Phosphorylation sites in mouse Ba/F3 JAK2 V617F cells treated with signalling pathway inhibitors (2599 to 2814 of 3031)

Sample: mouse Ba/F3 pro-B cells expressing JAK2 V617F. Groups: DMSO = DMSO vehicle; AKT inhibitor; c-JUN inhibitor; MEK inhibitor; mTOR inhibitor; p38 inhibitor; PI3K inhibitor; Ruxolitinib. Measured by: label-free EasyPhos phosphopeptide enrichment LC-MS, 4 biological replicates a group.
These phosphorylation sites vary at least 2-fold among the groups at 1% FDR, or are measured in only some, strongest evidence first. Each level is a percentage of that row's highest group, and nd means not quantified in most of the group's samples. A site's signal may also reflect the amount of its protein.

Gene	Residue	Accession	Description	DMSO	AKT inhibitor	c-JUN inhibitor	MEK inhibitor	mTOR inhibitor	p38 inhibitor	PI3K inhibitor	Ruxolitinib
Rbm12b2	S658	Q66JV4	RNA-binding protein 12B-B	87	94	75	58	70	100	48	79
Emsy	S173	Q8BMB0	BRCA2-interacting transcriptional repressor EMSY	64	50	100	50	67	52	75	56
Mcm3	T735	P25206	DNA replication licensing factor MCM3	79	100	50	93	47	58	63	nd
Lcp1	S5	Q61233	Plastin-2	77	100	nd	47	nd	82	nd	nd
Vrk3	S55	Q8K3G5	Serine/threonine-protein kinase VRK3	52	71	43	73	100	86	75	85
Lactb2	S235	Q99KR3	Endoribonuclease LACTB2	nd	57	84	60	48	50	nd	100
Ncor2	S1929	Q9WU42	Nuclear receptor corepressor 2	59	30	nd	56	nd	nd	100	48
Exo1	S737	Q9QZ11	Exonuclease 1	nd	nd	100	nd	42	nd	89	nd
Bend3	S498	Q6PAL0	BEN domain-containing protein 3	49	nd	100	78	91	93	89	75
Mki67	S588	E9PVX6	Proliferation marker protein Ki-67	86	75	nd	67	49	100	73	53
Cdk14	S126	O35495	Cyclin-dependent kinase 14	100	84	21	77	57	70	nd	65
Pdha1	S293	P35486	Pyruvate dehydrogenase E1 component subunit alpha, somatic form, mitochondrial	83	84	96	47	81	87	98	100
Map3k7	S427	Q62073	Mitogen-activated protein kinase kinase kinase 7	95	69	97	71	100	45	79	55
Ncf4	S161	P97369	Neutrophil cytosol factor 4	71	100	48	nd	96	80	75	nd
Mtmr3	S633	Q8K296	Phosphatidylinositol-3,5-bisphosphate 3-phosphatase MTMR3	78	67	88	100	76	78	72	49
Srrm2	S2656	Q8BTI8	Serine/arginine repetitive matrix protein 2	75	50	67	76	52	66	64	100
Timeless	S1165	Q9R1X4	Protein timeless homolog	98	71	55	100	50	85	62	nd
Efr3a	S692	Q8BG67	Protein EFR3 homolog A	63	100	74	46	70	97	70	81
Asap1	S1045	Q9QWY8	Arf-GAP with SH3 domain, ANK repeat and PH domain-containing protein 1	87	54	nd	54	53	nd	100	44
Rab11fip1	S236	Q9D620	Rab11 family-interacting protein 1	67	53	52	93	49	100	nd	46
Fam53b	S269	Q8BGR5	Protein FAM53B	nd	77	82	68	100	58	50	92
Brwd1	T1853	Q921C3	Bromodomain and WD repeat-containing protein 1	81	47	80	100	78	91	59	46
Ccnyl1	S352	D3YUJ3	Cyclin-Y-like protein 1	62	74	100	50	66	83	80	75
Ubap2l	S474	Q80X50	Ubiquitin-associated protein 2-like	nd	45	nd	79	82	nd	100	nd
Ptpn21	S676	Q62136	Protein-tyrosine-phosphatase	68	92	47	72	77	58	82	100
Hells	S486	Q60848	Lymphocyte-specific helicase	70	nd	51	100	73	49	52	nd
Kat7	S58	Q5SVQ0	Histone acetyltransferase KAT7	57	49	54	58	45	47	100	69
Eif5b	T287	Q05D44	Eukaryotic translation initiation factor 5B	78	nd	43	100	62	77	nd	43
Ncl	S616	P09405	Nucleolin	51	88	100	76	90	80	45	44
Cracd	S867	Q5PR69	Capping protein-inhibiting regulator of actin dynamics	80	79	55	44	75	100	97	96
Znf280c	S570	Q6P3Y5	Zinc finger protein 280C	90	52	100	98	nd	78	68	62
Pdxdc1	S724	Q99K01	Pyridoxal-dependent decarboxylase domain-containing protein 1	25	42	18	28	100	nd	34	21
Cic	T408 and/or S421	Q924A2	Protein capicua homolog	44	62	nd	69	87	100	71	58
Zmym3	S958 and/or S961	Q9JLM4	Zinc finger MYM-type protein 3	80	78	nd	45	100	62	71	72
Plcl2	S1114	Q8K394	Inactive phospholipase C-like protein 2	44	77	64	65	100	59	53	49
Cep162	S21 and/or S24	Q6ZQ06	Centrosomal protein of 162 kDa	83	74	48	70	60	nd	74	100
Wiz	S1050	O88286	Protein Wiz	66	86	nd	58	100	68	90	49
Eya3	S375	P97480	Protein phosphatase EYA3	68	68	86	100	96	70	53	49
Usp1	S474	Q8BJQ2	Ubiquitin carboxyl-terminal hydrolase 1	68	49	100	78	71	78	83	51
Lin54	S276	Q571G4	Protein lin-54 homolog	48	91	84	84	91	55	100	62
Recql5	S783	Q8VID5	ATP-dependent DNA helicase Q5	65	62	86	76	69	59	100	nd
Abcc1	S290	O35379	Multidrug resistance-associated protein 1	91	78	68	47	69	80	72	100
Mllt10	S691	O54826	Protein AF-10	71	73	65	49	56	81	89	100
Mideas	S148	E9Q2I4	Mitotic deacetylase associated SANT domain protein	49	nd	100	nd	nd	nd	nd	nd
Hnrnpd	S83	Q60668	Heterogeneous nuclear ribonucleoprotein D0	71	44	79	100	52	69	46	94
Supt7l	S102	Q9CZV5	STAGA complex 65 subunit gamma	nd	100	nd	63	95	44	65	79
Exosc10	S593	P56960	Exosome complex component 10	81	100	nd	46	48	82	75	nd
Mrtfa	S606	Q8K4J6	Myocardin-related transcription factor A	80	76	67	100	80	79	88	46
Bend3	S500	Q6PAL0	BEN domain-containing protein 3	49	nd	100	82	92	88	93	75
Pcm1	S644	Q9R0L6	Pericentriolar material 1 protein	nd	65	97	66	82	100	94	nd
Maco1	S331	Q7TQE6	Macoilin	44	nd	nd	100	nd	46	nd	nd
Zcchc17	S114	Q9ESX4	Zinc finger CCHC domain-containing protein 17	55	100	47	60	80	70	76	62
Ddx42	S109	Q810A7	ATP-dependent RNA helicase DDX42	nd	96	51	81	63	58	44	100
Nsd2	S407	Q8BVE8	Histone-lysine N-methyltransferase NSD2	nd	57	55	86	93	69	100	49
Mvb12a	S168	Q78HU3	Multivesicular body subunit 12A	80	100	69	86	71	77	57	47
Eif4ebp2	T46	P70445	Eukaryotic translation initiation factor 4E-binding protein 2	100	49	nd	nd	nd	nd	nd	nd
Mybbp1a	S435	Q7TPV4	Myb-binding protein 1A	nd	nd	100	85	82	nd	23	nd
Myo9b	S1241	Q9QY06	Unconventional myosin-IXb	nd	51	nd	73	100	20	53	nd
Ythdc2	S1105	B2RR83	3'-5' RNA helicase YTHDC2	47	61	81	nd	100	nd	nd	nd
Atrx	T1218	Q61687	Transcriptional regulator ATRX	73	64	nd	16	nd	100	34	78
Pcnx3	S135	Q8VI59	Pecanex-like protein 3	100	56	49	77	56	67	nd	82
Acap2	S381	Q6ZQK5	Arf-GAP with coiled-coil, ANK repeat and PH domain-containing protein 2	87	100	47	nd	71	78	86	77
Rif1	S2138	Q6PR54	Telomere-associated protein RIF1	50	84	100	54	50	nd	nd	70
Sos1	S1164	Q62245	Son of sevenless homolog 1	90	46	74	72	100	95	66	nd
Eif2ak2	T31	Q03963	Interferon-induced, double-stranded RNA-activated protein kinase	nd	nd	100	nd	57	nd	nd	nd
Cdk12	T889	Q14AX6	Cyclin-dependent kinase 12	100	99	84	74	76	76	70	49
Gigyf1	S863	Q99MR1	GRB10-interacting GYF protein 1	50	80	75	61	nd	55	100	80
Znf318	S2194	Q99PP2	Zinc finger protein 318	54	53	65	60	56	67	100	49
Nufip2	S626	Q5F2E7	FMR1-interacting protein NUFIP2	nd	57	55	56	78	100	46	nd
Phip	S1457	Q8VDD9	PH-interacting protein	100	59	57	74	77	66	40	nd
Ssh1	S929	Q76I79	Protein phosphatase Slingshot homolog 1	100	47	49	52	41	39	nd	37
Slc9a1	S801	Q61165	Sodium/hydrogen exchanger 1	100	57	98	nd	58	nd	48	79
Gmip	S433	Q6PGG2	GEM-interacting protein	80	95	71	81	49	60	84	100
Ralbp1	S463	Q62172	RalA-binding protein 1	99	63	nd	100	63	89	68	45
Ypel5	S118	P62700	Protein yippee-like 5	97	75	62	nd	48	76	100	59
Atad5	S740	Q4QY64	ATPase family AAA domain-containing protein 5	71	83	69	46	61	90	85	100
Dcp1a	S390	Q91YD3	mRNA-decapping enzyme 1A	48	58	nd	77	100	94	75	nd
Zfp644	S1185	E9QA22	Zinc finger protein 644	69	nd	nd	100	82	49	44	42
Frmd4a	S696	Q8BIE6	FERM domain-containing protein 4A	100	nd	46	nd	nd	nd	48	nd
Dcaf5	S799	Q80T85	DDB1- and CUL4-associated factor 5	100	51	nd	60	nd	80	65	70
Sik3	T585	Q6P4S6	Serine/threonine-protein kinase SIK3	90	93	69	85	99	100	50	58
Eif4g1	S1211	Q6NZJ6	Eukaryotic translation initiation factor 4 gamma 1	87	100	62	nd	73	nd	82	nd
Golga3	S1387	P55937	Golgin subfamily A member 3	76	81	51	75	100	48	99	nd
Trpm7	T555	Q923J1	Transient receptor potential cation channel subfamily M member 7	100	49	nd	84	nd	78	67	61
Pcm1	S68	Q9R0L6	Pericentriolar material 1 protein	94	91	49	88	99	65	89	100
Tasor2	S1430	Q5DTT3	Protein TASOR 2	59	78	92	47	100	90	77	nd
Sqstm1	S178	Q64337	Sequestosome-1	80	nd	nd	100	nd	48	nd	61
Zeb1	S678	Q64318	Zinc finger E-box-binding homeobox 1	49	62	66	100	95	54	nd	57
Larp1	T747	Q6ZQ58	La-related protein 1	nd	72	nd	nd	nd	100	68	53
Zeb1	S682	Q64318	Zinc finger E-box-binding homeobox 1	49	62	66	100	95	54	nd	53
Sipa1l1	S211	Q8C0T5	Signal-induced proliferation-associated 1-like protein 1	nd	nd	51	90	69	nd	100	nd
Mdc1	S799	Q5PSV9	Mediator of DNA damage checkpoint protein 1	55	83	100	nd	46	85	91	nd
Btk	S21	P35991	Tyrosine-protein kinase BTK	86	86	75	47	83	100	67	nd
Ino80	S12	Q6ZPV2	Chromatin-remodeling ATPase INO80	50	85	100	61	69	77	53	75
Chaf1b	S422	Q9D0N7	Chromatin assembly factor 1 subunit B	52	51	nd	55	55	47	100	48
Ccz1	S264	Q8C1Y8	Vacuolar fusion protein CCZ1 homolog	61	100	94	61	83	77	85	50
Limk2	S297	O54785	LIM domain kinase 2	nd	36	nd	74	86	97	100	nd
Zc3h11a	S132	Q6NZF1	Zinc finger CCCH domain-containing protein 11A	100	55	50	79	55	76	71	60
Ssh3	S561	Q8K330	Protein phosphatase Slingshot homolog 3	95	53	51	36	nd	100	nd	nd
Rsl1d1	S408	Q8BVY0	Ribosomal L1 domain-containing protein 1	30	nd	nd	nd	38	48	100	51
Pcm1	S93	Q9R0L6	Pericentriolar material 1 protein	nd	nd	100	nd	47	nd	53	nd
Srrm1	S530	Q52KI8	Serine/arginine repetitive matrix protein 1	100	nd	23	35	nd	28	nd	64
Rb1	S243	P13405	Retinoblastoma-associated protein	90	89	62	100	75	83	47	62
Pimreg	S189 and/or S191	Q8BFY7	Protein PIMREG	63	nd	59	42	69	59	37	100
Rb1	T364	P13405	Retinoblastoma-associated protein	100	51	53	77	66	nd	84	87
Ddhd1	S370 and/or S374	Q80YA3	Phospholipase DDHD1	54	50	100	62	80	51	66	55
Rptor	S722	Q8K4Q0	Regulatory-associated protein of mTOR	nd	55	100	60	66	58	83	49
Znf638	S629	Q61464	Zinc finger protein 638	nd	62	100	83	53	47	65	nd
Specc1	S355	Q5SXY1	Cytospin-B	89	nd	52	100	49	nd	nd	nd
Kri1	S182	Q8VDQ9	Protein KRI1 homolog	51	69	nd	63	nd	58	89	100
Bmp2k	S1022	Q91Z96	BMP-2-inducible protein kinase	nd	100	nd	49	81	61	nd	63
Mrtfa	S371	Q8K4J6	Myocardin-related transcription factor A	64	64	100	70	nd	40	nd	49
Lmna	S409	P48678	Prelamin-A/C	100	74	46	nd	nd	nd	19	63
Topbp1	S505 and/or S518	Q6ZQF0	DNA topoisomerase 2-binding protein 1	nd	86	95	nd	nd	nd	49	100
Sipa1l1	S1564	Q8C0T5	Signal-induced proliferation-associated 1-like protein 1	99	70	nd	100	73	69	80	57
Myh9	S1713	Q8VDD5	Myosin-9	nd	77	90	85	78	80	100	nd
Klc2	S574	O88448	Kinesin light chain 2	nd	95	100	nd	95	nd	48	nd
Ranbp2	S2113	Q9ERU9	E3 SUMO-protein ligase RanBP2	100	67	54	84	nd	72	72	60
Bltp1	S4292 and/or T4296 and/or S4299	A2AAE1	Bridge-like lipid transfer protein family member 1	71	81	nd	100	68	74	55	90
Nup50	S322	Q9JIH2	Nuclear pore complex protein Nup50	58	50	57	100	52	61	77	48
Cers2	S348	Q924Z4	Ceramide synthase 2	nd	59	62	nd	50	100	nd	nd
Utp25	S225	Q8BTT6	U3 small nucleolar RNA-associated protein 25 homolog	100	80	83	93	58	66	54	48
Sdad1	S589	Q80UZ2	Protein SDA1 homolog	nd	56	63	64	100	51	49	nd
Vcpip1	S746	Q8CDG3	Deubiquitinating protein VCPIP1	94	70	62	100	71	92	nd	77
Dnmt1	S146	P13864	DNA (cytosine-5)-methyltransferase 1	61	82	nd	90	70	nd	100	47
Psen1	S371	P49769	Presenilin-1	90	59	48	91	64	51	52	100
Atrx	S691	Q61687	Transcriptional regulator ATRX	nd	100	38	nd	94	64	88	nd
Top2a	S1441 and/or S1444	Q01320	DNA topoisomerase 2-alpha	65	73	nd	73	nd	49	89	100
Trappc14	S495	Q3UTZ3	Trafficking protein particle complex subunit 14	88	25	70	96	nd	45	98	100
Srcap	S553	E9Q9V7	Snf2-related CREBBP activator protein	nd	81	48	73	78	55	100	nd
Ccnl1	S348	Q52KE7	Cyclin-L1	62	nd	100	nd	83	nd	68	87
Tcf20	S612	Q9EPQ8	Transcription factor 20	48	35	nd	nd	20	40	100	40
Hdgfl2	S150	Q3UMU9	Hepatoma-derived growth factor-related protein 2	nd	21	nd	58	nd	22	nd	100
Ncbp3	S407	Q8BZR9	Nuclear cap-binding protein subunit 3	81	100	51	nd	nd	73	81	nd
Hnrnpd	S82	Q60668	Heterogeneous nuclear ribonucleoprotein D0	91	78	100	nd	69	nd	38	nd
Inf2	T1223	Q0GNC1	Inverted formin-2	nd	51	nd	55	48	82	70	100
Poc5	S89	Q9DBS8	Centrosomal protein POC5	54	100	nd	35	53	40	43	77
Mki67	S2333	E9PVX6	Proliferation marker protein Ki-67	60	90	56	77	48	92	100	91
Pcm1	S645	Q9R0L6	Pericentriolar material 1 protein	nd	61	95	62	70	100	88	30
Maml3	S367	D4QGC2	Mastermind like transcriptional coactivator 3	79	78	100	nd	81	70	49	56
Trpm7	S1502	Q923J1	Transient receptor potential cation channel subfamily M member 7	64	78	87	95	71	79	100	48
Foxk2	S385	Q3UCQ1	Forkhead box protein K2	54	45	nd	nd	nd	100	47	61
Smc5	S35	Q8CG46	Structural maintenance of chromosomes protein 5	46	100	nd	62	nd	nd	nd	77
Srrm2	S2054	Q8BTI8	Serine/arginine repetitive matrix protein 2	38	40	nd	100	45	78	43	64
Srrm2	S1058	Q8BTI8	Serine/arginine repetitive matrix protein 2	62	100	70	nd	nd	70	nd	nd
Polr3gl	T162 and/or S163	Q8R0C0	DNA-directed RNA polymerase III subunit RPC7-like	29	64	nd	nd	nd	nd	100	41
Mki67	S1187	E9PVX6	Proliferation marker protein Ki-67	100	41	nd	56	59	92	97	88
Slc4a2	T147	P13808	Anion exchange protein 2	nd	98	32	nd	67	77	69	100
Bcl2l13	S299	P59017	Bcl-2-like protein 13	49	nd	nd	nd	54	nd	91	100
Pcf11	S1518	G3X9Z4	Pre-mRNA cleavage complex 2 protein Pcf11	87	48	nd	67	nd	100	50	51
Taf10	S44	Q8K0H5	Transcription initiation factor TFIID subunit 10	87	100	49	88	nd	68	nd	56
Srrm2	S1834 and/or T1836	Q8BTI8	Serine/arginine repetitive matrix protein 2	58	60	nd	80	nd	72	100	89
Apobec3	S66	Q99J72	DNA dC->dU-editing enzyme APOBEC-3	nd	89	100	69	97	77	58	50
Sp2	S78	Q9D2H6	Transcription factor Sp2	73	55	55	89	nd	100	86	50
Arhgef7	S673	Q9ES28	Rho guanine nucleotide exchange factor 7	100	nd	60	nd	99	84	66	nd
Rnf113a2	T330	Q14B01	Ring finger protein 113A2	nd	77	100	48	57	59	nd	82
Bltp1	S4308	A2AAE1	Bridge-like lipid transfer protein family member 1	71	81	nd	100	68	74	55	90
Nisch	S545 and/or S548	Q80TM9	Nischarin	nd	100	nd	64	61	35	40	58
Ppig	S532	A2AR02	Peptidyl-prolyl cis-trans isomerase G	100	39	44	66	nd	56	nd	nd
Krit1	S22	Q6S5J6	Krev interaction trapped protein 1	73	45	72	100	62	nd	nd	68
Fadd	S191	Q61160	FAS-associated death domain protein	75	76	100	60	88	83	nd	50
Gucy1b2	S746	Q8BXH3	guanylate cyclase	nd	nd	nd	100	nd	nd	nd	59
Poc5	S86	Q9DBS8	Centrosomal protein POC5	54	100	nd	35	53	40	43	77
Pom121	S441	Q8K3Z9	Nuclear envelope pore membrane protein POM 121	44	53	70	42	57	100	64	nd
Ranbp2	S2299	Q9ERU9	E3 SUMO-protein ligase RanBP2	nd	58	68	54	100	98	nd	54
Srgap2	S795	Q91Z67	SLIT-ROBO Rho GTPase-activating protein 2	55	95	nd	50	100	54	nd	77
Tbc1d22a	T148	Q8R5A6	TBC1 domain family member 22A	nd	100	54	50	74	nd	84	nd
Bcl7a	S113	Q9CXE2	B-cell CLL/lymphoma 7 protein family member A	55	nd	71	34	26	30	100	nd
Phip	S674	Q8VDD9	PH-interacting protein	nd	36	39	nd	100	nd	nd	45
Mki67	S1895 and/or T1896	E9PVX6	Proliferation marker protein Ki-67	47	56	nd	100	90	73	79	89
Msl3	S370	Q9WVG9	MSL complex subunit 3	20	82	100	45	40	92	100	nd
Ahctf1	S1092	Q8CJF7	Protein ELYS	100	76	87	68	nd	nd	44	nd
Fnbp4	S446	Q6ZQ03	Formin-binding protein 4	98	75	nd	83	85	54	100	nd
Cep170	S920	Q6A065	Centrosomal protein of 170 kDa	nd	66	37	100	57	60	nd	57
Slc12a6	S47 and/or S50	Q924N4	Solute carrier family 12 member 6	72	nd	74	nd	100	58	50	nd
Nmt2	S66	O70311	Glycylpeptide N-tetradecanoyltransferase 2	59	29	nd	90	nd	51	77	100
Sh3bp1	S589	P55194	SH3 domain-binding protein 1	100	nd	55	51	38	37	58	42
Nfkb1	S944	P25799	Nuclear factor NF-kappa-B p105 subunit	100	nd	nd	33	59	nd	39	74
Mcm7	S674	Q61881	DNA replication licensing factor MCM7	nd	77	nd	39	71	100	nd	nd
Srrm2	S476	Q8BTI8	Serine/arginine repetitive matrix protein 2	42	40	22	58	55	93	nd	100
Clasp1	S1193	Q80TV8	CLIP-associating protein 1	53	nd	95	80	nd	100	nd	57
Nusap1	S290	Q9ERH4	Nucleolar and spindle-associated protein 1	65	75	nd	95	100	44	nd	84
Prr12	S859	E9PYL2	Proline-rich protein 12	26	nd	78	96	82	66	97	100
Git2	S359	Q9JLQ2	ARF GTPase-activating protein GIT2	100	75	nd	92	nd	83	49	83
Stx17	S287	Q9D0I4	Syntaxin-17	100	72	nd	nd	83	87	nd	56
Afg2a	S244	Q3UMC0	ATPase family gene 2 protein homolog A	61	nd	57	nd	66	98	100	nd
Rgs14	S198	P97492	Regulator of G-protein signaling 14	94	nd	100	94	92	27	26	nd
Iws1	S211	Q8C1D8	Protein IWS1 homolog	28	62	59	nd	60	60	100	87
Pola2	S147	P33611	DNA polymerase alpha subunit B	50	71	nd	90	100	37	81	97
Caskin2	S696	Q8VHK1	Caskin-2	nd	80	85	100	58	87	89	92
Zhx1	S640	P70121	Zinc fingers and homeoboxes protein 1	nd	28	86	nd	100	nd	nd	nd
Caskin2	S699	Q8VHK1	Caskin-2	nd	70	85	100	58	87	89	84
Dtl	S484	Q3TLR7	Denticleless protein homolog	77	41	79	49	22	nd	100	34
Rreb1	S1450	Q3UH06	Ras-responsive element-binding protein 1	70	85	nd	71	61	80	82	100
Csf2rb	S752	P26955	Cytokine receptor common subunit beta	39	100	53	nd	44	67	33	65
Nusap1	S298	Q9ERH4	Nucleolar and spindle-associated protein 1	37	59	nd	100	93	43	35	67
Ddx42	S185	Q810A7	ATP-dependent RNA helicase DDX42	nd	69	100	59	66	75	61	74
Usp45	S525	Q8K387	Ubiquitin carboxyl-terminal hydrolase 45	nd	nd	100	nd	93	54	55	76
Mast3	S946	Q3U214	Microtubule-associated serine/threonine-protein kinase 3	44	61	100	65	58	nd	65	68
Pex1	S1182	Q5BL07	Peroxisomal ATPase PEX1	56	100	nd	53	nd	nd	nd	79
Mcm4	S6	P49717	DNA replication licensing factor MCM4	69	57	nd	nd	65	53	100	nd
Dido1	S112	Q8C9B9	Death-inducer obliterator 1	44	58	52	nd	44	38	46	100
H1-3	S103	P43277	Histone H1.3	100	68	61	78	nd	39	61	nd
Cenpu	S164	Q8C4M7	Centromere protein U	62	nd	35	20	nd	86	77	100
Srrm2	S2052	Q8BTI8	Serine/arginine repetitive matrix protein 2	56	40	nd	100	45	75	52	66
Taok3	S324	Q8BYC6	Serine/threonine-protein kinase TAO3	66	85	100	78	62	89	nd	37
Kdm2a	S718	P59997	Lysine-specific demethylase 2A	71	63	56	nd	100	33	41	45
Cic	S1053	Q924A2	Protein capicua homolog	100	68	30	84	74	68	nd	70
Fip1l1	T481	Q9D824	Pre-mRNA 3'-end-processing factor FIP1	nd	98	48	71	100	79	94	nd
Ppm1g	S201	Q61074	Protein phosphatase 1G	36	nd	91	nd	35	nd	nd	100
Slc4a7	S89	Q8BTY2	Anion exchange protein	nd	nd	100	nd	46	nd	nd	nd
Senp7	S413	Q8BUH8	Sentrin-specific protease 7	59	70	nd	84	62	nd	55	100
C2cd5	T278	Q7TPS5	C2 domain-containing protein 5	nd	56	nd	31	100	nd	nd	40
Eif1ad	S135	Q3THJ3	Probable RNA-binding protein EIF1AD	55	nd	57	nd	100	39	nd	66
Tpx2	T113	A2APB8	Targeting protein for Xklp2	100	74	38	50	48	nd	nd	100
Dpysl2	T514	O08553	Dihydropyrimidinase-related protein 2	72	84	nd	83	nd	57	100	88